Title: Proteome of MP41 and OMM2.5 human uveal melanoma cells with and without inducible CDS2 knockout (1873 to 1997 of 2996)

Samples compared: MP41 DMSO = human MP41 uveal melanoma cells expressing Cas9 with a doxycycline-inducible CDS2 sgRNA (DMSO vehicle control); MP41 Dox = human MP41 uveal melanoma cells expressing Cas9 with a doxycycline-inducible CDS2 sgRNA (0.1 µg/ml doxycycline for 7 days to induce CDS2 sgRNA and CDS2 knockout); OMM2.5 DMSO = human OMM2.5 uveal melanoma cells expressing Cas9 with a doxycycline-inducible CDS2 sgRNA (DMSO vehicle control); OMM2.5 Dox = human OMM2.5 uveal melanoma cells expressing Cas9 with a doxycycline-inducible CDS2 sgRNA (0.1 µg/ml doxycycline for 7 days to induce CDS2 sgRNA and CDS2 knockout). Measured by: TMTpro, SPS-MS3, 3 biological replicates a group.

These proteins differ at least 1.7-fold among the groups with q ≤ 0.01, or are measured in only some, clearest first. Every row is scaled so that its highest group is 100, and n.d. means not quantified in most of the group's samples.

• PRCC – Proline-rich protein PRCC  MP41 DMSO = 50, MP41 Dox = 50, OMM2.5 DMSO = 100, OMM2.5 Dox = 73
• RBPMS – RNA-binding protein with multiple splicing  MP41 DMSO = 100, MP41 Dox = 96, OMM2.5 DMSO = 62, OMM2.5 Dox = 45
• TBC1D15 – TBC1 domain family member 15  MP41 DMSO = 100, MP41 Dox = 94, OMM2.5 DMSO = 60, OMM2.5 Dox = 51
• DDX47 – Probable ATP-dependent RNA helicase DDX47  MP41 DMSO = 100, MP41 Dox = 98, OMM2.5 DMSO = 50, OMM2.5 Dox = 51
• SUMF2 – Inactive C-alpha-formylglycine-generating enzyme 2  MP41 DMSO = 44, MP41 Dox = 56, OMM2.5 DMSO = 66, OMM2.5 Dox = 100
• MFSD5 – Molybdate-anion transporter  MP41 DMSO = 56, MP41 Dox = 35, OMM2.5 DMSO = 100, OMM2.5 Dox = 85
• TACC1 – Transforming acidic coiled-coil-containing protein 1  MP41 DMSO = 100, MP41 Dox = 99, OMM2.5 DMSO = 52, OMM2.5 Dox = 49
• CDKN2AIPNL – CDKN2AIP N-terminal-like protein  MP41 DMSO = 100, MP41 Dox = 92, OMM2.5 DMSO = 51, OMM2.5 Dox = 52
• ARHGEF12 – Rho guanine nucleotide exchange factor 12  MP41 DMSO = 51, MP41 Dox = 49, OMM2.5 DMSO = 100, OMM2.5 Dox = 77
• CHCHD6 – MICOS complex subunit MIC25  MP41 DMSO = 55, MP41 Dox = 49, OMM2.5 DMSO = 91, OMM2.5 Dox = 100
• DPH6 – Diphthine--ammonia ligase  MP41 DMSO = 95, MP41 Dox = 100, OMM2.5 DMSO = 52, OMM2.5 Dox = 49
• YIPF1 – Protein YIPF1  MP41 DMSO = 51, MP41 Dox = 47, OMM2.5 DMSO = 79, OMM2.5 Dox = 100
• EHD1 – EH domain-containing protein 1  MP41 DMSO = 48, MP41 Dox = 63, OMM2.5 DMSO = 91, OMM2.5 Dox = 100
• ATP11A – Phospholipid-transporting ATPase IH  MP41 DMSO = 47, MP41 Dox = 53, OMM2.5 DMSO = 100, OMM2.5 Dox = 86
• GMDS – GDP-mannose 4,6 dehydratase  MP41 DMSO = 97, MP41 Dox = 100, OMM2.5 DMSO = 51, OMM2.5 Dox = 58
• SDF2L1 – Stromal cell-derived factor 2-like protein 1  MP41 DMSO = 100, MP41 Dox = 95, OMM2.5 DMSO = 53, OMM2.5 Dox = 59
• KDM2A – Lysine-specific demethylase 2A  MP41 DMSO = 100, MP41 Dox = 83, OMM2.5 DMSO = 59, OMM2.5 Dox = 43
• METTL25 – Probable methyltransferase-like protein 25  MP41 DMSO = 43, MP41 Dox = 48, OMM2.5 DMSO = 89, OMM2.5 Dox = 100
• BCAS3 – BCAS3 microtubule associated cell migration factor  MP41 DMSO = 46, MP41 Dox = 48, OMM2.5 DMSO = 88, OMM2.5 Dox = 100
• TMEM87A – Transmembrane protein 87A  MP41 DMSO = 46, MP41 Dox = 59, OMM2.5 DMSO = 79, OMM2.5 Dox = 100
• HYCC1 – Hyccin  MP41 DMSO = 79, MP41 Dox = 100, OMM2.5 DMSO = 50, OMM2.5 Dox = 52
• TRAM2 – Translocating chain-associated membrane protein 2  MP41 DMSO = 94, MP41 Dox = 100, OMM2.5 DMSO = 46, OMM2.5 Dox = 50
• H1-10 – Histone H1.10  MP41 DMSO = 46, MP41 Dox = 65, OMM2.5 DMSO = 100, OMM2.5 Dox = 88
• TXN – Thioredoxin  MP41 DMSO = 40, MP41 Dox = 46, OMM2.5 DMSO = 79, OMM2.5 Dox = 100
• SKIC8 – Superkiller complex protein 8  MP41 DMSO = 92, MP41 Dox = 100, OMM2.5 DMSO = 52, OMM2.5 Dox = 54
• CASP4 – Caspase-4  MP41 DMSO = 43, MP41 Dox = 46, OMM2.5 DMSO = 67, OMM2.5 Dox = 100
• DTD2 – D-aminoacyl-tRNA deacylase 2  MP41 DMSO = 21, MP41 Dox = 30, OMM2.5 DMSO = 76, OMM2.5 Dox = 100
• HSPA5 – Endoplasmic reticulum chaperone BiP  MP41 DMSO = 50, MP41 Dox = 55, OMM2.5 DMSO = 64, OMM2.5 Dox = 100
• ATAT1 – Alpha-tubulin N-acetyltransferase 1  MP41 DMSO = 100, MP41 Dox = 92, OMM2.5 DMSO = 66, OMM2.5 Dox = 44
• PSMG4 – Proteasome assembly chaperone 4  MP41 DMSO = 52, MP41 Dox = 50, OMM2.5 DMSO = 100, OMM2.5 Dox = 93
• TYW3 – tRNA wybutosine-synthesizing protein 3 homolog  MP41 DMSO = 100, MP41 Dox = 95, OMM2.5 DMSO = 54, OMM2.5 Dox = 48
• PPP2R1A – Serine/threonine-protein phosphatase 2A 65 kDa regulatory subunit A alpha isoform  MP41 DMSO = 97, MP41 Dox = 100, OMM2.5 DMSO = 53, OMM2.5 Dox = 56
• SMC3 – Structural maintenance of chromosomes protein 3  MP41 DMSO = 100, MP41 Dox = 94, OMM2.5 DMSO = 58, OMM2.5 Dox = 50
• CLN3 – Battenin  MP41 DMSO = 44, MP41 Dox = 44, OMM2.5 DMSO = 69, OMM2.5 Dox = 100
• TXNDC5 – Thioredoxin domain-containing protein 5  MP41 DMSO = 96, MP41 Dox = 100, OMM2.5 DMSO = 45, OMM2.5 Dox = 57
• ARVCF – Splicing regulator ARVCF  MP41 DMSO = 88, MP41 Dox = 100, OMM2.5 DMSO = 60, OMM2.5 Dox = 50
• HSD17B12 – Very-long-chain 3-oxoacyl-CoA reductase  MP41 DMSO = 46, MP41 Dox = 50, OMM2.5 DMSO = 63, OMM2.5 Dox = 100
• TMEM201 – Transmembrane protein 201  MP41 DMSO = 100, MP41 Dox = 75, OMM2.5 DMSO = 60, OMM2.5 Dox = 48
• TMUB2 – Transmembrane and ubiquitin-like domain-containing protein 2  MP41 DMSO = 48, MP41 Dox = 51, OMM2.5 DMSO = 71, OMM2.5 Dox = 100
• STAG2 – Cohesin subunit SA-2  MP41 DMSO = 100, MP41 Dox = 99, OMM2.5 DMSO = 71, OMM2.5 Dox = 53
• CCDC137 – Coiled-coil domain-containing protein 137  MP41 DMSO = 53, MP41 Dox = 51, OMM2.5 DMSO = 90, OMM2.5 Dox = 100
• ABI2 – Abl interactor 2  MP41 DMSO = 55, MP41 Dox = 48, OMM2.5 DMSO = 100, OMM2.5 Dox = 86
• PKP4 – Plakophilin-4  MP41 DMSO = 100, MP41 Dox = 90, OMM2.5 DMSO = 70, OMM2.5 Dox = 49
• MAP2K7 – Dual specificity mitogen-activated protein kinase kinase 7  MP41 DMSO = 53, MP41 Dox = 48, OMM2.5 DMSO = 100, OMM2.5 Dox = 76
• CLIP2 – CAP-Gly domain-containing linker protein 2  MP41 DMSO = 100, MP41 Dox = 92, OMM2.5 DMSO = 37, OMM2.5 Dox = 54
• BAZ2B – Bromodomain adjacent to zinc finger domain protein 2B  MP41 DMSO = 42, MP41 Dox = 49, OMM2.5 DMSO = 100, OMM2.5 Dox = 87
• EXOC6 – Exocyst complex component 6  MP41 DMSO = 50, MP41 Dox = 51, OMM2.5 DMSO = 100, OMM2.5 Dox = 100
• GBA1 – Lysosomal acid glucosylceramidase  MP41 DMSO = 93, MP41 Dox = 100, OMM2.5 DMSO = 47, OMM2.5 Dox = 69
• RARS2 – Probable arginine--tRNA ligase, mitochondrial  MP41 DMSO = 49, MP41 Dox = 61, OMM2.5 DMSO = 90, OMM2.5 Dox = 100
• THTPA – Thiamine-triphosphatase  MP41 DMSO = 49, MP41 Dox = 54, OMM2.5 DMSO = 89, OMM2.5 Dox = 100
• GLI4 – Zinc finger protein GLI4  MP41 DMSO = 47, MP41 Dox = 41, OMM2.5 DMSO = 90, OMM2.5 Dox = 100
• ACACA – Acetyl-CoA carboxylase 1  MP41 DMSO = 43, MP41 Dox = 68, OMM2.5 DMSO = 55, OMM2.5 Dox = 100
• STT3B – Dolichyl-diphosphooligosaccharide--protein glycosyltransferase subunit STT3B  MP41 DMSO = 100, MP41 Dox = 94, OMM2.5 DMSO = 51, OMM2.5 Dox = 47
• UTP6 – U3 small nucleolar RNA-associated protein 6 homolog  MP41 DMSO = 48, MP41 Dox = 54, OMM2.5 DMSO = 84, OMM2.5 Dox = 100
• TAX1BP1 – Tax1-binding protein 1  MP41 DMSO = 42, MP41 Dox = 58, OMM2.5 DMSO = 80, OMM2.5 Dox = 100
• SCYL3 – Protein-associating with the carboxyl-terminal domain of ezrin  MP41 DMSO = 46, MP41 Dox = 46, OMM2.5 DMSO = 91, OMM2.5 Dox = 100
• KLHL26 – Kelch-like protein 26  MP41 DMSO = 48, MP41 Dox = 49, OMM2.5 DMSO = 100, OMM2.5 Dox = 96
• KHNYN – Protein KHNYN  MP41 DMSO = 51, MP41 Dox = 51, OMM2.5 DMSO = 100, OMM2.5 Dox = 84
• POLE – DNA polymerase epsilon catalytic subunit A  MP41 DMSO = 100, MP41 Dox = 83, OMM2.5 DMSO = 94, OMM2.5 Dox = 45
• RASSF2 – Ras association domain-containing protein 2  MP41 DMSO = 53, MP41 Dox = 45, OMM2.5 DMSO = 100, OMM2.5 Dox = 72
• ZCRB1 – Zinc finger CCHC-type and RNA-binding motif-containing protein 1  MP41 DMSO = 100, MP41 Dox = 89, OMM2.5 DMSO = 56, OMM2.5 Dox = 53
• RAB2B – Ras-related protein Rab-2B  MP41 DMSO = 51, MP41 Dox = 57, OMM2.5 DMSO = 76, OMM2.5 Dox = 100
• TOP3A – DNA topoisomerase 3-alpha  MP41 DMSO = 50, MP41 Dox = 46, OMM2.5 DMSO = 100, OMM2.5 Dox = 61
• NEK3 – Serine/threonine-protein kinase Nek3  MP41 DMSO = 100, MP41 Dox = 87, OMM2.5 DMSO = 58, OMM2.5 Dox = 50
• CEP68 – Centrosomal protein of 68 kDa  MP41 DMSO = 42, MP41 Dox = 47, OMM2.5 DMSO = 86, OMM2.5 Dox = 100
• SOD1 – Superoxide dismutase [Cu-Zn]  MP41 DMSO = 38, MP41 Dox = 51, OMM2.5 DMSO = 54, OMM2.5 Dox = 100
• AUH – Methylglutaconyl-CoA hydratase, mitochondrial  MP41 DMSO = 49, MP41 Dox = 55, OMM2.5 DMSO = 83, OMM2.5 Dox = 100
• POFUT1 – GDP-fucose protein O-fucosyltransferase 1  MP41 DMSO = 100, MP41 Dox = 99, OMM2.5 DMSO = 52, OMM2.5 Dox = 61
• MOV10 – Helicase MOV-10  MP41 DMSO = 51, MP41 Dox = 49, OMM2.5 DMSO = 100, OMM2.5 Dox = 82
• HMGCL – Hydroxymethylglutaryl-CoA lyase, mitochondrial  MP41 DMSO = 41, MP41 Dox = 55, OMM2.5 DMSO = 66, OMM2.5 Dox = 100
• MBD3 – Methyl-CpG-binding domain protein 3  MP41 DMSO = 100, MP41 Dox = 94, OMM2.5 DMSO = 72, OMM2.5 Dox = 46
• GRIPAP1 – GRIP1-associated protein 1  MP41 DMSO = 47, MP41 Dox = 51, OMM2.5 DMSO = 89, OMM2.5 Dox = 100
• DOCK9 – Dedicator of cytokinesis protein 9  MP41 DMSO = 100, MP41 Dox = 93, OMM2.5 DMSO = 50, OMM2.5 Dox = 49
• BCAS2 – Pre-mRNA-splicing factor SPF27  MP41 DMSO = 100, MP41 Dox = 96, OMM2.5 DMSO = 52, OMM2.5 Dox = 58
• PRELID1 – PRELI domain-containing protein 1, mitochondrial  MP41 DMSO = 100, MP41 Dox = 97, OMM2.5 DMSO = 61, OMM2.5 Dox = 44
• PARD6G – Partitioning defective 6 homolog gamma  MP41 DMSO = 97, MP41 Dox = 100, OMM2.5 DMSO = 54, OMM2.5 Dox = 56
• PTRHD1 – Putative peptidyl-tRNA hydrolase PTRHD1  MP41 DMSO = 46, MP41 Dox = 48, OMM2.5 DMSO = 87, OMM2.5 Dox = 100
• CHST10 – Carbohydrate sulfotransferase 10  MP41 DMSO = 49, MP41 Dox = 47, OMM2.5 DMSO = 100, OMM2.5 Dox = 78
• MTMR9 – Myotubularin-related protein 9  MP41 DMSO = 100, MP41 Dox = 91, OMM2.5 DMSO = 46, OMM2.5 Dox = 54
• KAT14 – Cysteine-rich protein 2-binding protein  MP41 DMSO = 100, MP41 Dox = 92, OMM2.5 DMSO = 45, OMM2.5 Dox = 45
• PDE12 – 2',5'-phosphodiesterase 12  MP41 DMSO = 96, MP41 Dox = 100, OMM2.5 DMSO = 52, OMM2.5 Dox = 59
• GOLM1 – Golgi membrane protein 1  MP41 DMSO = 51, MP41 Dox = 51, OMM2.5 DMSO = 98, OMM2.5 Dox = 100
• JRKL – Jerky protein homolog-like  MP41 DMSO = 92, MP41 Dox = 100, OMM2.5 DMSO = 48, OMM2.5 Dox = 58
• MICAL3 – [F-actin]-monooxygenase MICAL3  MP41 DMSO = 92, MP41 Dox = 100, OMM2.5 DMSO = 57, OMM2.5 Dox = 48
• TRIM25 – E3 ubiquitin/ISG15 ligase TRIM25  MP41 DMSO = 50, MP41 Dox = 52, OMM2.5 DMSO = 100, OMM2.5 Dox = 91
• PTPRF – Receptor-type tyrosine-protein phosphatase F  MP41 DMSO = 50, MP41 Dox = 54, OMM2.5 DMSO = 100, OMM2.5 Dox = 77
• LMTK2 – Serine/threonine-protein kinase LMTK2  MP41 DMSO = 41, MP41 Dox = 52, OMM2.5 DMSO = 83, OMM2.5 Dox = 100
• CYP20A1 – Cytochrome P450 20A1  MP41 DMSO = 46, MP41 Dox = 49, OMM2.5 DMSO = 76, OMM2.5 Dox = 100
• MORF4L1 – Mortality factor 4-like protein 1  MP41 DMSO = 100, MP41 Dox = 90, OMM2.5 DMSO = 76, OMM2.5 Dox = 51
• MECR – Enoyl-[acyl-carrier-protein] reductase, mitochondrial  MP41 DMSO = 100, MP41 Dox = 98, OMM2.5 DMSO = 43, OMM2.5 Dox = 66
• CD81 – CD81 antigen  MP41 DMSO = 100, MP41 Dox = 76, OMM2.5 DMSO = 48, OMM2.5 Dox = 49
• TOP1MT – DNA topoisomerase I, mitochondrial  MP41 DMSO = 43, MP41 Dox = 47, OMM2.5 DMSO = 100, OMM2.5 Dox = 81
• USP47 – Ubiquitin carboxyl-terminal hydrolase 47  MP41 DMSO = 100, MP41 Dox = 95, OMM2.5 DMSO = 60, OMM2.5 Dox = 53
• CPNE1 – Copine-1  MP41 DMSO = 98, MP41 Dox = 100, OMM2.5 DMSO = 48, OMM2.5 Dox = 57
• GZF1 – GDNF-inducible zinc finger protein 1  MP41 DMSO = 97, MP41 Dox = 100, OMM2.5 DMSO = 54, OMM2.5 Dox = 44
• ARHGEF11 – Rho guanine nucleotide exchange factor 11  MP41 DMSO = 51, MP41 Dox = 53, OMM2.5 DMSO = 95, OMM2.5 Dox = 100
• EFHD2 – EF-hand domain-containing protein D2  MP41 DMSO = 100, MP41 Dox = 96, OMM2.5 DMSO = 51, OMM2.5 Dox = 53
• DCUN1D1 – DCN1-like protein 1  MP41 DMSO = 100, MP41 Dox = 93, OMM2.5 DMSO = 46, OMM2.5 Dox = 55
• PI4KA – Phosphatidylinositol 4-kinase alpha  MP41 DMSO = 88, MP41 Dox = 100, OMM2.5 DMSO = 52, OMM2.5 Dox = 50
• TFE3 – Transcription factor E3  MP41 DMSO = 49, MP41 Dox = 57, OMM2.5 DMSO = 79, OMM2.5 Dox = 100
• TMED5 – Transmembrane emp24 domain-containing protein 5  MP41 DMSO = 51, MP41 Dox = 50, OMM2.5 DMSO = 82, OMM2.5 Dox = 100
• CNOT8 – CCR4-NOT transcription complex subunit 8  MP41 DMSO = 50, MP41 Dox = 63, OMM2.5 DMSO = 94, OMM2.5 Dox = 100
• DMAC2L – ATP synthase subunit s, mitochondrial  MP41 DMSO = 53, MP41 Dox = 53, OMM2.5 DMSO = 88, OMM2.5 Dox = 100
• TUT4 – Terminal uridylyltransferase 4  MP41 DMSO = 94, MP41 Dox = 100, OMM2.5 DMSO = 69, OMM2.5 Dox = 53
• HSPA4 – Heat shock 70 kDa protein 4  MP41 DMSO = 58, MP41 Dox = 54, OMM2.5 DMSO = 100, OMM2.5 Dox = 90
• IL6ST – Interleukin-6 receptor subunit beta  MP41 DMSO = 52, MP41 Dox = 57, OMM2.5 DMSO = 99, OMM2.5 Dox = 100
• PREPL – Prolyl endopeptidase-like  MP41 DMSO = 50, MP41 Dox = 51, OMM2.5 DMSO = 83, OMM2.5 Dox = 100
• UTRN – Utrophin  MP41 DMSO = 96, MP41 Dox = 100, OMM2.5 DMSO = 53, OMM2.5 Dox = 60
• ZCCHC3 – Zinc finger CCHC domain-containing protein 3  MP41 DMSO = 58, MP41 Dox = 49, OMM2.5 DMSO = 100, OMM2.5 Dox = 83
• EED – Polycomb protein EED  MP41 DMSO = 100, MP41 Dox = 92, OMM2.5 DMSO = 73, OMM2.5 Dox = 50
• TMEM135 – Transmembrane protein 135  MP41 DMSO = 48, MP41 Dox = 56, OMM2.5 DMSO = 100, OMM2.5 Dox = 85
• COPZ1 – Coatomer subunit zeta-1  MP41 DMSO = 49, MP41 Dox = 58, OMM2.5 DMSO = 70, OMM2.5 Dox = 100
• IRF2BP1 – Interferon regulatory factor 2-binding protein 1  MP41 DMSO = 45, MP41 Dox = 44, OMM2.5 DMSO = 90, OMM2.5 Dox = 100
• CCDC127 – Coiled-coil domain-containing protein 127  MP41 DMSO = 51, MP41 Dox = 40, OMM2.5 DMSO = 100, OMM2.5 Dox = 80
• BBLN – Bublin coiled-coil protein  MP41 DMSO = 46, MP41 Dox = 43, OMM2.5 DMSO = 100, OMM2.5 Dox = 85
• TBC1D7 – TBC1 domain family member 7  MP41 DMSO = 100, MP41 Dox = 86, OMM2.5 DMSO = 86, OMM2.5 Dox = 44
• CSPP1 – Centrosome and spindle pole-associated protein 1  MP41 DMSO = 100, MP41 Dox = 99, OMM2.5 DMSO = 62, OMM2.5 Dox = 42
• ATRIP – ATR-interacting protein  MP41 DMSO = 56, MP41 Dox = 48, OMM2.5 DMSO = 100, OMM2.5 Dox = 87
• IGSF8 – Immunoglobulin superfamily member 8  MP41 DMSO = 100, MP41 Dox = 98, OMM2.5 DMSO = 51, OMM2.5 Dox = 60
• FAM178B – Protein FAM178B  MP41 DMSO = 100, MP41 Dox = 87, OMM2.5 DMSO = 95, OMM2.5 Dox = 44
• CYC1 – Cytochrome c1, heme protein, mitochondrial  MP41 DMSO = 42, MP41 Dox = 47, OMM2.5 DMSO = 70, OMM2.5 Dox = 100
• MBP – Myelin basic protein  MP41 DMSO = 98, MP41 Dox = 100, OMM2.5 DMSO = 51, OMM2.5 Dox = 46
• DNAJB2 – DnaJ homolog subfamily B member 2  MP41 DMSO = 51, MP41 Dox = 59, OMM2.5 DMSO = 100, OMM2.5 Dox = 86
• ATP6V1F – V-type proton ATPase subunit F  MP41 DMSO = 96, MP41 Dox = 100, OMM2.5 DMSO = 51, OMM2.5 Dox = 58
• VANGL1 – Vang-like protein 1  MP41 DMSO = 49, MP41 Dox = 56, OMM2.5 DMSO = 100, OMM2.5 Dox = 75